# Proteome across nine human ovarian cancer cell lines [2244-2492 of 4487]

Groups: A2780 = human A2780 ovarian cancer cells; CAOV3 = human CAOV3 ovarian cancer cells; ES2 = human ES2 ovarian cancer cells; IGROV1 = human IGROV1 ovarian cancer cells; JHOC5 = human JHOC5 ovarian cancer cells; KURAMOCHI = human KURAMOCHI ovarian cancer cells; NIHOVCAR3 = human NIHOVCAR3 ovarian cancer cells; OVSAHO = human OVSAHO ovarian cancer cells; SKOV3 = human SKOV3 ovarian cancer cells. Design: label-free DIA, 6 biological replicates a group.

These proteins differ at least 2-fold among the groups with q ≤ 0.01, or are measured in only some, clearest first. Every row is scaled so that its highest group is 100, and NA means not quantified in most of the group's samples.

gene,A2780,CAOV3,ES2,IGROV1,JHOC5,KURAMOCHI,NIHOVCAR3,OVSAHO,SKOV3
H3-7,82,46,75,100,43,66,60,84,64
MRPS21,83,61,63,74,100,96,46,95,27
PTMA,74,64,73,100,31,75,62,57,48
LARP1,71,69,84,65,76,61,47,100,68
ADAR,100,62,51,72,46,70,60,76,51
ZC3HAV1,84,91,71,90,61,100,50,76,62
CRYZL1,76,39,49,51,100,48,76,23,65
ATXN2L,100,96,71,78,99,59,54,48,66
GINS1,77,NA,51,52,100,NA,28,20,37
DNAJC13,56,43,65,85,53,85,96,100,55
AGTRAP,82,92,35,60,63,78,100,78,64
CLUH,86,61,85,47,100,74,75,76,60
SDF4,31,34,35,94,61,100,26,59,83
SARM1,36,20,26,NA,100,NA,NA,14,NA
RTN3,35,100,52,55,39,90,49,43,68
RRP8,60,34,68,50,59,31,70,100,30
NDUFB10,64,63,53,39,75,66,81,100,47
ABI2,100,58,37,31,33,73,32,32,67
CYRIA,NA,NA,NA,NA,100,NA,12,NA,36
CHD1,100,28,64,26,34,NA,44,39,29
LIMS3/LIMS4,NA,36,NA,NA,19,100,NA,NA,NA
AKAP10,24,100,35,20,9,18,53,41,20
TMEM87A,24,100,22,26,NA,50,38,30,19
OLA1,47,63,85,44,70,100,67,58,82
SURF1,35,52,NA,22,94,65,100,75,81
IFT25,49,100,55,55,81,90,35,76,86
H1-1,NA,9,8,100,NA,7,NA,10,NA
DDX19A/DDX19B,80,65,73,88,73,66,47,55,100
PPP1CB,57,77,42,64,70,74,98,84,100
STK25/STK26,63,100,56,39,82,97,72,84,94
RIN1,48,26,81,33,100,NA,NA,NA,29
WIPF2,59,100,26,80,74,68,57,61,41
GDI1,36,100,52,48,53,63,52,77,93
QTRT1,49,50,52,85,53,47,54,100,63
ARHGEF40,100,23,NA,32,69,98,21,29,30
CCDC124,55,42,45,100,37,43,44,92,99
TRIP10,44,43,54,93,41,35,59,78,100
SUGP2,53,57,42,55,31,25,39,100,93
PPIP5K2,97,37,59,77,68,24,71,100,47
HPCAL1,26,47,100,36,24,NA,NA,44,37
VPS50,34,100,50,41,34,81,41,74,26
MEPCE,42,100,64,54,40,43,72,95,25
PITHD1,37,69,51,34,69,100,36,73,65
QSOX2,100,42,58,62,37,68,39,27,37
ARHGAP4,NA,88,NA,22,NA,NA,NA,100,NA
ACTB/ACTG1,25,36,31,43,46,100,35,33,67
WDR12,71,46,100,77,91,48,77,63,55
ACOT13,63,100,30,54,51,37,33,55,41
GRPEL1,87,38,80,76,79,64,55,100,53
STK39,65,46,86,100,99,29,NA,NA,42
LPXN,NA,NA,100,NA,NA,NA,NA,NA,15
ARL6IP1,23,100,60,47,73,48,44,37,91
ARL2BP,40,55,60,68,100,55,25,47,87
AATF,68,70,73,100,82,30,66,83,53
ANLN,30,56,100,31,62,22,48,31,56
TMX3,77,55,75,45,96,37,38,39,100
WFS1,30,70,70,31,32,100,33,65,42
SYAP1,49,82,100,92,84,31,63,73,92
ZMYM2,100,14,37,37,27,49,64,NA,27
PRKACB,19,93,100,26,33,18,30,94,37
LSM7,100,35,95,92,50,48,43,55,38
PEX11B,32,47,61,45,64,78,58,100,84
CTR9,100,41,72,84,52,51,99,78,37
MPI,43,37,24,100,44,24,31,31,42
IFT27,71,100,40,NA,77,24,54,43,NA
RNF214,100,57,55,71,78,94,26,67,76
METTL13,100,23,72,52,65,28,79,76,27
CHCHD3,51,82,39,54,55,100,50,81,49
SUPV3L1,50,63,41,55,42,35,49,100,36
RCN2,53,47,29,64,40,100,33,60,37
COPG2,47,70,100,72,41,91,56,97,71
LRRFIP2,44,37,100,27,39,40,78,29,NA
ENG,NA,NA,100,NA,16,NA,NA,NA,NA
HOOK3,46,35,49,29,31,28,31,30,100
GAK,41,100,44,38,41,41,42,40,34
PLEKHF2,NA,23,28,33,42,41,100,NA,45
RPF2,45,49,100,65,72,41,68,46,42
PCYT1A,96,92,69,42,56,100,82,82,64
NUMBL,32,32,19,66,NA,100,NA,33,52
INTS11,47,26,38,48,31,25,100,18,36
CEBPB,16,31,59,24,33,NA,64,100,NA
THUMPD3,52,35,40,46,100,27,46,40,50
OVCA2,60,67,45,100,39,57,34,43,24
EXOSC9,100,46,98,94,66,39,58,48,51
NEDD1,100,28,77,90,80,50,47,53,76
DPM3,64,63,66,81,34,74,99,100,65
LRRC20,67,55,100,65,48,12,43,NA,19
SART3,100,44,63,94,59,72,76,93,56
WDR75,98,52,100,74,57,32,82,55,43
PSMB9,100,46,NA,NA,60,NA,NA,28,32
CAPZA1,48,47,50,39,64,100,37,50,54
ALYREF,72,73,82,71,66,43,100,86,69
MICAL1,NA,NA,21,49,45,NA,NA,NA,100
HSP90AB1,67,71,100,70,63,54,53,94,50
EI24,83,42,74,94,100,56,42,44,84
CCT2,48,46,100,80,77,60,73,76,69
PMPCB,73,49,47,61,58,100,63,80,52
RBM26,100,36,58,86,40,49,38,77,35
PREB,59,100,43,57,42,57,32,88,49
UBA5,68,39,58,96,57,46,100,69,57
AURKB,33,18,100,48,40,31,49,52,NA
HIBCH,36,36,32,37,23,100,41,36,37
DYNC1I2,45,35,75,69,50,84,63,43,100
MECOM,NA,NA,NA,100,NA,NA,NA,41,7
TUBB4A/TUBB/TUBB4B/…,47,61,62,72,70,77,65,48,100
ZDHHC13,25,46,29,27,12,22,100,50,38
NCAPG,90,38,95,100,73,68,88,75,96
PELO,51,46,40,70,94,48,68,55,100
NUCB2,56,59,28,41,32,21,39,100,62
DTWD2,26,60,NA,23,30,NA,65,74,100
KPNB1,82,85,81,76,100,50,80,50,70
XPNPEP1,61,59,49,46,63,77,72,100,49
APEX1,47,100,47,92,47,99,82,60,47
SFXN4,57,64,75,65,20,27,49,100,NA
GALNT2,57,72,54,51,100,56,72,45,50
VARS2,43,25,24,100,47,15,NA,48,NA
HOMER3,19,30,55,NA,21,21,30,100,71
ITGB4,NA,93,NA,33,NA,36,17,36,100
CLDN1,NA,NA,NA,46,100,15,33,25,43
COMMD10,39,45,66,49,81,48,58,97,100
TMA16,87,16,100,60,70,50,60,62,48
CYBRD1,26,100,31,NA,NA,34,NA,29,61
SDHB,100,97,48,84,75,62,60,91,59
YTHDC2,100,58,61,60,58,19,59,73,87
DPM1,66,43,72,71,42,70,100,95,57
ADGRG1,NA,100,NA,NA,NA,23,41,34,61
RAB24,34,32,25,14,34,51,25,100,37
HDGFL2,93,40,42,100,44,74,51,41,83
PRODH,NA,8,NA,100,NA,NA,NA,NA,NA
BRD4,91,59,61,94,26,40,42,100,48
ATP5ME,64,47,35,53,49,48,42,100,62
UTP11,100,29,84,87,40,36,67,77,22
DPP9,49,31,100,47,36,48,28,55,73
PSMG3,100,33,70,59,53,41,40,93,45
POLR2H,87,93,85,100,63,49,81,71,41
RCOR1,100,56,41,60,43,36,92,43,36
HECTD3,49,100,68,41,88,83,23,26,NA
LRRC40,81,100,78,85,92,94,53,57,47
HBS1L,37,49,74,57,70,95,62,49,100
SPRY4,100,11,37,NA,NA,NA,NA,NA,NA
BIRC6,83,66,78,70,36,100,97,42,53
ABCC5,NA,100,NA,89,NA,NA,NA,13,NA
GAR1,51,69,65,56,53,47,64,100,40
FKBP2,41,100,39,50,57,99,41,100,60
GRWD1,77,37,76,67,83,100,56,73,77
RALB,33,53,41,40,76,62,24,45,100
ABT1,100,31,92,70,61,18,38,NA,49
DPYSL3,NA,NA,34,NA,59,100,NA,NA,94
ATP6AP2,33,100,38,57,95,39,35,76,60
TMOD1,46,45,NA,21,NA,87,100,81,21
ZHX2,NA,19,NA,39,18,100,62,27,19
IVD,56,70,45,68,NA,97,68,68,100
RTF1,100,99,62,99,36,51,95,49,60
GLRX5,83,100,53,73,37,40,76,66,53
CUL1,94,77,100,86,47,88,75,86,53
PFDN1,61,67,100,39,96,74,63,80,90
CDKN2AIPNL,54,37,100,32,98,34,63,64,77
C5orf22,81,70,49,83,77,50,82,100,32
PIGT,40,50,35,57,53,100,43,72,50
METAP1,40,36,54,70,100,72,96,41,71
UFL1,49,50,89,47,72,51,67,57,100
ZNF217,100,NA,53,61,47,NA,20,75,NA
EIF5A,67,43,100,76,55,85,33,42,47
PNPT1,60,78,66,57,48,100,65,79,51
RRAGA,33,77,48,46,100,74,47,58,71
ZCCHC8,100,48,61,74,64,32,68,44,51
SPOUT1,75,43,100,23,53,51,91,46,35
CBX3,74,54,62,100,45,53,64,57,39
CWC27,70,NA,60,60,68,29,51,23,100
SRGAP1,NA,60,39,91,43,NA,NA,18,100
CRIP1,NA,100,NA,NA,NA,NA,50,23,NA
URGCP,NA,42,100,31,24,18,NA,17,17
TST,24,100,31,72,37,85,43,82,43
CD46,31,88,51,73,100,86,61,37,99
SLC25A33,100,26,72,44,48,67,83,65,28
CCDC51,100,60,39,49,62,65,96,36,25
LZTFL1,74,32,55,36,45,78,78,100,28
GPT2,39,50,21,35,25,54,27,100,20
ZPR1,63,43,83,44,100,82,55,84,61
PAF1,71,45,50,59,47,51,100,53,40
TBRG4,77,73,94,100,55,45,46,64,35
SNTB1,NA,33,NA,61,81,100,58,51,NA
ACTR2,36,58,62,48,52,100,50,48,78
OGA,92,75,100,69,38,59,67,97,51
LACTB,NA,40,65,52,67,43,24,41,100
PTX3,NA,NA,100,NA,NA,NA,NA,9,NA
PIGU,35,46,39,48,43,85,40,100,45
HDHD3,44,100,20,47,46,62,80,53,89
TMT1A,51,55,84,47,41,66,15,52,100
LAMA2,100,87,34,31,35,34,48,48,16
PPP4C,73,100,67,72,57,45,94,52,89
RBM4,92,64,69,100,80,55,80,69,42
HDAC7,42,32,51,35,26,61,100,41,22
SMCHD1,98,63,78,55,48,46,100,51,79
EMD,56,60,78,59,69,49,50,100,70
TPT1,73,43,89,64,90,100,63,43,94
EDEM3,83,20,66,73,50,84,63,100,NA
DBI,64,90,39,64,100,67,39,76,62
LUC7L2,54,69,63,81,43,100,48,86,37
SUB1,32,31,36,36,43,100,28,47,44
PIK3R1,29,NA,43,71,23,66,36,NA,100
SAE1,67,50,44,39,47,100,46,58,43
BCAP31,28,100,65,83,58,68,66,98,79
PAFAH1B2,82,42,37,52,52,100,35,72,59
SIN3A,100,60,48,54,35,51,38,46,41
KIF3B,34,58,19,NA,58,52,82,100,30
GAMT,100,36,70,70,37,29,NA,28,26
KLC1,60,83,61,45,73,77,82,40,100
CEND1,NA,NA,NA,21,NA,NA,16,100,NA
NUMB,34,47,49,36,68,36,53,29,100
ADPRS,49,70,49,60,98,100,62,94,59
HNRNPF,77,72,84,100,55,36,77,75,66
TCF25,27,56,62,100,57,31,21,41,60
RRP15,75,50,100,65,83,33,68,66,43
MAD1L1,86,35,72,100,64,94,61,83,25
ILF3,81,61,73,100,49,71,50,98,71
SLC30A7,48,85,69,42,76,100,65,57,50
AP3M1,83,55,77,89,32,41,48,69,100
INA,31,100,NA,13,NA,NA,NA,36,NA
ATAD3B/ATAD3A,57,78,53,51,51,100,48,68,55
PLEKHA2,NA,92,70,20,96,NA,77,59,100
TMEM109,45,44,48,68,49,100,46,56,59
INTS3,83,47,58,63,46,46,100,60,26
SLK,46,71,69,71,46,44,37,59,100
MAGEA4,NA,NA,NA,NA,100,NA,NA,26,NA
CD109,NA,62,20,NA,27,100,20,10,46
YIPF5,27,100,67,31,52,60,43,92,84
SERPINB9,34,25,NA,NA,30,NA,NA,17,100
ZC3H7B,87,29,64,53,100,38,66,33,88
HNRNPA0,74,45,64,97,56,75,55,100,56
POLR1G,56,46,84,100,94,37,41,23,45
SEMA3C,NA,NA,NA,100,34,47,NA,NA,27
RAB13,34,49,79,46,40,95,47,100,39
CNOT3,51,33,20,33,33,32,100,24,24
ZNF326,63,39,60,100,60,78,56,41,65
MYO5B,51,22,29,35,33,56,38,100,23
LRRN4,NA,NA,NA,NA,100,NA,NA,NA,12
VPS4B,46,39,46,46,77,31,59,61,100
OSBPL10,NA,58,NA,26,92,63,100,NA,44
NUP54,100,45,70,82,95,74,50,59,48
TUBA1C,45,51,63,60,70,72,63,49,100
ZCCHC3,100,NA,39,81,46,15,31,39,31
TAF15,45,29,61,88,100,22,47,33,57
OARD1,100,85,38,27,30,42,35,37,24
PWP1,41,14,67,48,100,14,60,32,51
EEF2,72,48,100,77,63,75,68,59,80
TIPRL,82,43,68,65,100,77,82,76,69
SLC25A3,56,44,59,76,100,83,75,73,65
RAF1,64,71,59,73,100,53,37,32,95